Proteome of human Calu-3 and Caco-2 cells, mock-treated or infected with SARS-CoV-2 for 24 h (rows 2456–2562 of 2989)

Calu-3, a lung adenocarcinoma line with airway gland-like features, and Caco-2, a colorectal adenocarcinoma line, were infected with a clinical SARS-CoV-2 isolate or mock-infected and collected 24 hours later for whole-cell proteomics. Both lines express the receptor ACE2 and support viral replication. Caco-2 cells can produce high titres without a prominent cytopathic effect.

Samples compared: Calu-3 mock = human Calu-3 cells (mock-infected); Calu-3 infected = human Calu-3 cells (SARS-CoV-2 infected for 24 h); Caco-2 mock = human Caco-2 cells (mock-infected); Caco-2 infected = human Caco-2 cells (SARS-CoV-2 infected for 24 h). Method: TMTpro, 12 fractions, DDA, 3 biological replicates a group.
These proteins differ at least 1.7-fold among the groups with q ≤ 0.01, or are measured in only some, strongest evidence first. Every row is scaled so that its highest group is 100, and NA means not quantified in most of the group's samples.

- EMC2 – ER membrane protein complex subunit 2 [Q15006]	Calu-3 mock = 100, Calu-3 infected = 78, Caco-2 mock = 56, Caco-2 infected = 62
- MMTAG2 – Multiple myeloma tumor-associated protein 2 [Q9BU76]	Calu-3 mock = 81, Calu-3 infected = 100, Caco-2 mock = 53, Caco-2 infected = 63
- ITGB5 – Integrin beta-5 [P18084]	Calu-3 mock = 100, Calu-3 infected = 76, Caco-2 mock = 56, Caco-2 infected = 57
- SLC30A9 – Proton-coupled zinc antiporter SLC30A9, mitochondrial [Q6PML9]	Calu-3 mock = 100, Calu-3 infected = 82, Caco-2 mock = 54, Caco-2 infected = 53
- SH3BGRL3 – SH3 domain-binding glutamic acid-rich-like protein 3 [Q9H299]	Calu-3 mock = 42, Calu-3 infected = 90, Caco-2 mock = 100, Caco-2 infected = 100
- METTL9 – Protein-L-histidine N-pros-methyltransferase [Q9H1A3]	Calu-3 mock = 100, Calu-3 infected = 72, Caco-2 mock = 55, Caco-2 infected = 59
- MRPL4 – Large ribosomal subunit protein uL4m [Q9BYD3]	Calu-3 mock = 100, Calu-3 infected = 85, Caco-2 mock = 56, Caco-2 infected = 58
- MSI1 – RNA-binding protein Musashi homolog 1 [O43347]	Calu-3 mock = 57, Calu-3 infected = 73, Caco-2 mock = 100, Caco-2 infected = 98
- DCBLD2 – Discoidin, CUB and LCCL domain-containing protein 2 [Q96PD2]	Calu-3 mock = 100, Calu-3 infected = 80, Caco-2 mock = 51, Caco-2 infected = 54
- PARK7 – Parkinson disease protein 7 [Q99497]	Calu-3 mock = 58, Calu-3 infected = 86, Caco-2 mock = 100, Caco-2 infected = 99
- GCA – Grancalcin [P28676]	Calu-3 mock = 58, Calu-3 infected = 87, Caco-2 mock = 100, Caco-2 infected = 100
- PSMC6 – 26S proteasome regulatory subunit 10B [P62333]	Calu-3 mock = 58, Calu-3 infected = 78, Caco-2 mock = 100, Caco-2 infected = 98
- KLHDC4 – Kelch domain-containing protein 4 [Q8TBB5]	Calu-3 mock = 51, Calu-3 infected = 70, Caco-2 mock = 94, Caco-2 infected = 100
- TGFBR1 – TGF-beta receptor type-1 [P36897]	Calu-3 mock = 78, Calu-3 infected = 54, Caco-2 mock = 100, Caco-2 infected = 78
- PRKCSH – Glucosidase 2 subunit beta [P14314]	Calu-3 mock = 100, Calu-3 infected = 79, Caco-2 mock = 59, Caco-2 infected = 58
- MRPL34 – Large ribosomal subunit protein bL34m [Q9BQ48]	Calu-3 mock = 100, Calu-3 infected = 80, Caco-2 mock = 52, Caco-2 infected = 53
- EIF2AK2 – Interferon-induced, double-stranded RNA-activated protein kinase [P19525]	Calu-3 mock = 56, Calu-3 infected = 79, Caco-2 mock = 89, Caco-2 infected = 100
- SLC46A1 – Proton-coupled folate transporter [Q96NT5]	Calu-3 mock = 69, Calu-3 infected = 54, Caco-2 mock = 100, Caco-2 infected = 99
- DNAJC19 – Mitochondrial import inner membrane translocase subunit TIM14 [Q96DA6]	Calu-3 mock = 100, Calu-3 infected = 77, Caco-2 mock = 57, Caco-2 infected = 63
- PARP12 – Protein mono-ADP-ribosyltransferase PARP12 [Q9H0J9]	Calu-3 mock = 57, Calu-3 infected = 65, Caco-2 mock = 66, Caco-2 infected = 100
- TFG – Protein TFG [Q92734]	Calu-3 mock = 55, Calu-3 infected = 74, Caco-2 mock = 100, Caco-2 infected = 92
- LIG4 – DNA ligase 4 [P49917]	Calu-3 mock = 55, Calu-3 infected = 70, Caco-2 mock = 97, Caco-2 infected = 100
- NCOA4 – Nuclear receptor coactivator 4 [Q13772]	Calu-3 mock = 82, Calu-3 infected = 51, Caco-2 mock = 100, Caco-2 infected = 97
- DNAJC25 – DnaJ homolog subfamily C member 25 [Q9H1X3]	Calu-3 mock = 100, Calu-3 infected = 78, Caco-2 mock = 56, Caco-2 infected = 59
- RGN – Regucalcin [Q15493]	Calu-3 mock = 55, Calu-3 infected = 52, Caco-2 mock = 100, Caco-2 infected = 87
- RSU1 – Ras suppressor protein 1 [Q15404]	Calu-3 mock = 58, Calu-3 infected = 88, Caco-2 mock = 100, Caco-2 infected = 96
- GSTK1 – Glutathione S-transferase kappa 1 [Q9Y2Q3]	Calu-3 mock = 100, Calu-3 infected = 84, Caco-2 mock = 56, Caco-2 infected = 59
- TMEM214 – Transmembrane protein 214 [Q6NUQ4]	Calu-3 mock = 100, Calu-3 infected = 70, Caco-2 mock = 58, Caco-2 infected = 57
- MLF2 – Myeloid leukemia factor 2 [Q15773]	Calu-3 mock = 84, Calu-3 infected = 52, Caco-2 mock = 94, Caco-2 infected = 100
- HCCS – Holocytochrome c-type synthase [P53701]	Calu-3 mock = 100, Calu-3 infected = 57, Caco-2 mock = 59, Caco-2 infected = 60
- ARL6IP1 – ADP-ribosylation factor-like protein 6-interacting protein 1 [Q15041]	Calu-3 mock = 100, Calu-3 infected = 52, Caco-2 mock = 53, Caco-2 infected = 56
- RBFA – Putative ribosome-binding factor A, mitochondrial [Q8N0V3]	Calu-3 mock = 100, Calu-3 infected = 59, Caco-2 mock = 54, Caco-2 infected = 56
- CTSV – Cathepsin L2 [O60911]	Calu-3 mock = 64, Calu-3 infected = 42, Caco-2 mock = 100, Caco-2 infected = 91
- DLAT – Dihydrolipoyllysine-residue acetyltransferase component of pyruvate dehydrogenase complex, mitochondrial [P10515]	Calu-3 mock = 62, Calu-3 infected = 56, Caco-2 mock = 98, Caco-2 infected = 100
- SRRM2 – Serine/arginine repetitive matrix protein 2 [Q9UQ35]	Calu-3 mock = 100, Calu-3 infected = 80, Caco-2 mock = 56, Caco-2 infected = 62
- NRM – Nurim [Q8IXM6]	Calu-3 mock = 100, Calu-3 infected = 82, Caco-2 mock = 54, Caco-2 infected = 63
- PPP2R1A – Serine/threonine-protein phosphatase 2A 65 kDa regulatory subunit A alpha isoform [P30153]	Calu-3 mock = 56, Calu-3 infected = 88, Caco-2 mock = 100, Caco-2 infected = 96
- CAPN7 – Calpain-7 [Q9Y6W3]	Calu-3 mock = 56, Calu-3 infected = 69, Caco-2 mock = 100, Caco-2 infected = 93
- ALG3 – Dol-P-Man:Man(5)GlcNAc(2)-PP-Dol alpha-1,3-mannosyltransferase [Q92685]	Calu-3 mock = 100, Calu-3 infected = 84, Caco-2 mock = 57, Caco-2 infected = 59
- MRPL14 – Large ribosomal subunit protein uL14m [Q6P1L8]	Calu-3 mock = 100, Calu-3 infected = 85, Caco-2 mock = 54, Caco-2 infected = 63
- AKTIP – AKT-interacting protein [Q9H8T0]	Calu-3 mock = 96, Calu-3 infected = 100, Caco-2 mock = 65, Caco-2 infected = 58
- PITX1 – Pituitary homeobox 1 [P78337]	Calu-3 mock = 41, Calu-3 infected = 42, Caco-2 mock = 91, Caco-2 infected = 100
- GPHN – Gephyrin [Q9NQX3]	Calu-3 mock = 55, Calu-3 infected = 100, Caco-2 mock = 68, Caco-2 infected = 61
- NDUFB7 – NADH dehydrogenase [ubiquinone] 1 beta subcomplex subunit 7 [P17568]	Calu-3 mock = 100, Calu-3 infected = 74, Caco-2 mock = 51, Caco-2 infected = 55
- MRPL46 – Large ribosomal subunit protein mL46 [Q9H2W6]	Calu-3 mock = 100, Calu-3 infected = 81, Caco-2 mock = 56, Caco-2 infected = 61
- AKT1S1 – Proline-rich AKT1 substrate 1 [Q96B36]	Calu-3 mock = 49, Calu-3 infected = 76, Caco-2 mock = 100, Caco-2 infected = 98
- PARD6B – Partitioning defective 6 homolog beta [Q9BYG5]	Calu-3 mock = 56, Calu-3 infected = 100, Caco-2 mock = 88, Caco-2 infected = 93
- NDUFA13 – NADH dehydrogenase [ubiquinone] 1 alpha subcomplex subunit 13 [Q9P0J0]	Calu-3 mock = 100, Calu-3 infected = 84, Caco-2 mock = 55, Caco-2 infected = 59
- GRSF1 – G-rich sequence factor 1 [Q12849]	Calu-3 mock = 100, Calu-3 infected = 76, Caco-2 mock = 57, Caco-2 infected = 59
- GRK2 – Beta-adrenergic receptor kinase 1 [P25098]	Calu-3 mock = 57, Calu-3 infected = 83, Caco-2 mock = 100, Caco-2 infected = 98
- MGAM2 – Probable maltase-glucoamylase 2 [Q2M2H8]	Calu-3 mock = 100, Calu-3 infected = 64, Caco-2 mock = 46, Caco-2 infected = 48
- RIOK2 – Serine/threonine-protein kinase RIO2 [Q9BVS4]	Calu-3 mock = 54, Calu-3 infected = 64, Caco-2 mock = 98, Caco-2 infected = 100
- USP9X – Ubiquitin carboxyl-terminal hydrolase 9X [Q93008]	Calu-3 mock = 57, Calu-3 infected = 94, Caco-2 mock = 100, Caco-2 infected = 92
- RFX7 – DNA-binding protein RFX7 [Q2KHR2]	Calu-3 mock = 100, Calu-3 infected = 56, Caco-2 mock = 53, Caco-2 infected = 51
- SMTN – Smoothelin [P53814]	Calu-3 mock = 100, Calu-3 infected = 82, Caco-2 mock = 55, Caco-2 infected = 55
- COPS3 – COP9 signalosome complex subunit 3 [Q9UNS2]	Calu-3 mock = 57, Calu-3 infected = 78, Caco-2 mock = 100, Caco-2 infected = 94
- DCUN1D1 – DCN1-like protein 1 [Q96GG9]	Calu-3 mock = 53, Calu-3 infected = 100, Caco-2 mock = 89, Caco-2 infected = 89
- MRPL13 – Large ribosomal subunit protein uL13m [Q9BYD1]	Calu-3 mock = 100, Calu-3 infected = 80, Caco-2 mock = 57, Caco-2 infected = 62
- MAP4K4 – Mitogen-activated protein kinase kinase kinase kinase 4 [O95819]	Calu-3 mock = 57, Calu-3 infected = 68, Caco-2 mock = 97, Caco-2 infected = 100
- BLM – RecQ-like DNA helicase BLM [P54132]	Calu-3 mock = 100, Calu-3 infected = 79, Caco-2 mock = 58, Caco-2 infected = 55
- ZC3HAV1L – Zinc finger CCCH-type antiviral protein 1-like [Q96H79]	Calu-3 mock = 51, Calu-3 infected = 61, Caco-2 mock = 100, Caco-2 infected = 98
- EPS15L1 – Epidermal growth factor receptor substrate 15-like 1 [Q9UBC2]	Calu-3 mock = 57, Calu-3 infected = 75, Caco-2 mock = 100, Caco-2 infected = 99
- NOMO2 – BOS complex subunit NOMO2 [Q5JPE7]	Calu-3 mock = 100, Calu-3 infected = 71, Caco-2 mock = 52, Caco-2 infected = 59
- TXNL4B – Thioredoxin-like protein 4B [Q9NX01]	Calu-3 mock = 55, Calu-3 infected = 66, Caco-2 mock = 100, Caco-2 infected = 96
- ACTN2 – Alpha-actinin-2 [P35609]	Calu-3 mock = 48, Calu-3 infected = 100, Caco-2 mock = 46, Caco-2 infected = 54
- AP1B1 – AP-1 complex subunit beta-1 [Q10567]	Calu-3 mock = 56, Calu-3 infected = 89, Caco-2 mock = 100, Caco-2 infected = 98
- CIC – Protein capicua homolog [Q96RK0]	Calu-3 mock = 100, Calu-3 infected = 81, Caco-2 mock = 56, Caco-2 infected = 55
- GULP1 – PTB domain-containing engulfment adapter protein 1 [Q9UBP9]	Calu-3 mock = 84, Calu-3 infected = 100, Caco-2 mock = 58, Caco-2 infected = 56
- EPM2AIP1 – EPM2A-interacting protein 1 [Q7L775]	Calu-3 mock = 85, Calu-3 infected = 100, Caco-2 mock = 58, Caco-2 infected = 54
- BRPF1 – Peregrin [P55201]	Calu-3 mock = 100, Calu-3 infected = 80, Caco-2 mock = 54, Caco-2 infected = 51
- TXNDC11 – Thioredoxin domain-containing protein 11 [Q6PKC3]	Calu-3 mock = 100, Calu-3 infected = 82, Caco-2 mock = 56, Caco-2 infected = 57
- HOOK3 – Protein Hook homolog 3 [Q86VS8]	Calu-3 mock = 54, Calu-3 infected = 84, Caco-2 mock = 100, Caco-2 infected = 99
- RXRA – Retinoic acid receptor RXR-alpha [P19793]	Calu-3 mock = 69, Calu-3 infected = 57, Caco-2 mock = 100, Caco-2 infected = 95
- NDUFA5 – NADH dehydrogenase [ubiquinone] 1 alpha subcomplex subunit 5 [Q16718]	Calu-3 mock = 100, Calu-3 infected = 76, Caco-2 mock = 59, Caco-2 infected = 56
- PCYT1A – Choline-phosphate cytidylyltransferase A [P49585]	Calu-3 mock = 54, Calu-3 infected = 76, Caco-2 mock = 97, Caco-2 infected = 100
- CAND1 – Cullin-associated NEDD8-dissociated protein 1 [Q86VP6]	Calu-3 mock = 57, Calu-3 infected = 100, Caco-2 mock = 97, Caco-2 infected = 97
- ECE1 – Endothelin-converting enzyme 1 [P42892]	Calu-3 mock = 81, Calu-3 infected = 58, Caco-2 mock = 89, Caco-2 infected = 100
- DYNC1H1 – Cytoplasmic dynein 1 heavy chain 1 [Q14204]	Calu-3 mock = 56, Calu-3 infected = 100, Caco-2 mock = 92, Caco-2 infected = 92
- ARHGEF12 – Rho guanine nucleotide exchange factor 12 [Q9NZN5]	Calu-3 mock = 56, Calu-3 infected = 63, Caco-2 mock = 97, Caco-2 infected = 100
- DPCD – Protein DPCD [Q9BVM2]	Calu-3 mock = 55, Calu-3 infected = 96, Caco-2 mock = 100, Caco-2 infected = 100
- UFSP2 – Ufm1-specific protease 2 [Q9NUQ7]	Calu-3 mock = 100, Calu-3 infected = 87, Caco-2 mock = 56, Caco-2 infected = 60
- KTI12 – Protein KTI12 homolog [Q96EK9]	Calu-3 mock = 55, Calu-3 infected = 83, Caco-2 mock = 94, Caco-2 infected = 100
- HARS2 – Histidine--tRNA ligase, mitochondrial [P49590]	Calu-3 mock = 100, Calu-3 infected = 84, Caco-2 mock = 55, Caco-2 infected = 58
- NDUFS5 – NADH dehydrogenase [ubiquinone] iron-sulfur protein 5 [O43920]	Calu-3 mock = 100, Calu-3 infected = 76, Caco-2 mock = 53, Caco-2 infected = 60
- TOR1A – Torsin-1A [O14656]	Calu-3 mock = 100, Calu-3 infected = 88, Caco-2 mock = 60, Caco-2 infected = 56
- CNBP – CCHC-type zinc finger nucleic acid binding protein [P62633]	Calu-3 mock = 41, Calu-3 infected = 68, Caco-2 mock = 88, Caco-2 infected = 100
- C1QBP – Complement component 1 Q subcomponent-binding protein, mitochondrial [Q07021]	Calu-3 mock = 100, Calu-3 infected = 81, Caco-2 mock = 59, Caco-2 infected = 58
- YAF2 – YY1-associated factor 2 [Q8IY57]	Calu-3 mock = 59, Calu-3 infected = 52, Caco-2 mock = 100, Caco-2 infected = 97
- CRELD1 – Protein disulfide isomerase CRELD1 [Q96HD1]	Calu-3 mock = 100, Calu-3 infected = 82, Caco-2 mock = 48, Caco-2 infected = 48
- ZNF30 – Zinc finger protein 30 [P17039]	Calu-3 mock = 81, Calu-3 infected = 49, Caco-2 mock = 86, Caco-2 infected = 100
- PPP2R5C – Serine/threonine-protein phosphatase 2A 56 kDa regulatory subunit gamma isoform [Q13362]	Calu-3 mock = 55, Calu-3 infected = 68, Caco-2 mock = 100, Caco-2 infected = 97
- ATP6V1G1 – V-type proton ATPase subunit G 1 [O75348]	Calu-3 mock = 76, Calu-3 infected = 55, Caco-2 mock = 100, Caco-2 infected = 92
- NUDT5 – ADP-sugar pyrophosphatase [Q9UKK9]	Calu-3 mock = 51, Calu-3 infected = 75, Caco-2 mock = 100, Caco-2 infected = 80
- CBR3 – Carbonyl reductase [NADPH] 3 [O75828]	Calu-3 mock = 46, Calu-3 infected = 100, Caco-2 mock = 72, Caco-2 infected = 84
- SLC17A5 – Sialin [Q9NRA2]	Calu-3 mock = 100, Calu-3 infected = 81, Caco-2 mock = 52, Caco-2 infected = 50
- HAX1 – HCLS1-associated protein X-1 [O00165]	Calu-3 mock = 100, Calu-3 infected = 64, Caco-2 mock = 55, Caco-2 infected = 56
- MYO5A – Unconventional myosin-Va [Q9Y4I1]	Calu-3 mock = 49, Calu-3 infected = 62, Caco-2 mock = 92, Caco-2 infected = 100
- JUN – Transcription factor Jun [P05412]	Calu-3 mock = 100, Calu-3 infected = 97, Caco-2 mock = 52, Caco-2 infected = 54
- CALM3 – Calmodulin-3 [P0DP25]	Calu-3 mock = 46, Calu-3 infected = 65, Caco-2 mock = 100, Caco-2 infected = 90
- SPAG5 – Sperm-associated antigen 5 [Q96R06]	Calu-3 mock = 57, Calu-3 infected = 56, Caco-2 mock = 100, Caco-2 infected = 95
- WASHC2A – WASH complex subunit 2A [Q641Q2]	Calu-3 mock = 54, Calu-3 infected = 71, Caco-2 mock = 100, Caco-2 infected = 93
- NAA35 – N-alpha-acetyltransferase 35, NatC auxiliary subunit [Q5VZE5]	Calu-3 mock = 58, Calu-3 infected = 76, Caco-2 mock = 93, Caco-2 infected = 100
- MX1 – Interferon-induced GTP-binding protein Mx1 [P20591]	Calu-3 mock = 53, Calu-3 infected = 74, Caco-2 mock = 58, Caco-2 infected = 100
- NDC80 – Kinetochore protein NDC80 homolog [O14777]	Calu-3 mock = 56, Calu-3 infected = 62, Caco-2 mock = 100, Caco-2 infected = 86
- CA12 – Carbonic anhydrase 12 [O43570]	Calu-3 mock = 100, Calu-3 infected = 68, Caco-2 mock = 43, Caco-2 infected = 40
- XPR1 – Solute carrier family 53 member 1 [Q9UBH6]	Calu-3 mock = 100, Calu-3 infected = 88, Caco-2 mock = 55, Caco-2 infected = 57
- MTARC1 – Mitochondrial amidoxime-reducing component 1 [Q5VT66]	Calu-3 mock = 57, Calu-3 infected = 56, Caco-2 mock = 87, Caco-2 infected = 100